Title: Plasma bile acids in male mice with intestine-specific Fgf15 knockout after vertical sleeve gastrectomy or sham surgery

Male control mice and mice lacking Fgf15 in intestinal epithelium, deleted with a tamoxifen-inducible villin-driven Cre, were kept on a 60% high-fat diet and given either a vertical sleeve gastrectomy or a sham operation. A sleeve gastrectomy removes most of the stomach and is among the most effective bariatric procedures. FGF15, the mouse counterpart of human FGF19, is released by ileal enterocytes after meals in response to bile acids and signals to the liver to suppress bile acid synthesis. Individual bile acids, including taurine- and glycine-conjugated forms, were quantified in plasma.

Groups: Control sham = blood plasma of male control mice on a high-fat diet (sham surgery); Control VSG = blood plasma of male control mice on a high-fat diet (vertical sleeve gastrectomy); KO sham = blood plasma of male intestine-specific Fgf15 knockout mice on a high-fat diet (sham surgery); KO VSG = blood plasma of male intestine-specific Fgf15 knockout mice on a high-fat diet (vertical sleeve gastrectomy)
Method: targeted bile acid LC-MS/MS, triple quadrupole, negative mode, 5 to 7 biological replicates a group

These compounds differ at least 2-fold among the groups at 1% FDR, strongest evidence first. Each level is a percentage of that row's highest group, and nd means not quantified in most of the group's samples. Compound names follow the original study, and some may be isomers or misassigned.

Taurocholic acid	Control sham = 9, Control VSG = 5, KO sham = 35, KO VSG = 100
Taurodeoxycholic acid	Control sham = 6, Control VSG = 15, KO sham = 100, KO VSG = 64
Glycocholic acid	Control sham = 22, Control VSG = 10, KO sham = 35, KO VSG = 100
Deoxycholic acid	Control sham = 8, Control VSG = 23, KO sham = 27, KO VSG = 100
omega-Muricholic acid	Control sham = 43, Control VSG = 49, KO sham = 9, KO VSG = 100
beta-Muricholic acid	Control sham = 21, Control VSG = 81, KO sham = 14, KO VSG = 100

Taurocholic, glycocholic, deoxycholic and beta- and omega-muricholic acids are highest in knockout mice after sleeve gastrectomy, which fits the loss of FGF15 feedback on hepatic bile acid synthesis combined with the surgery. Taurodeoxycholic acid instead peaks in sham-operated knockouts, and omega-muricholic acid is lowest there. Plasma bile acid levels differ widely between individual animals, so small differences between groups should be read cautiously.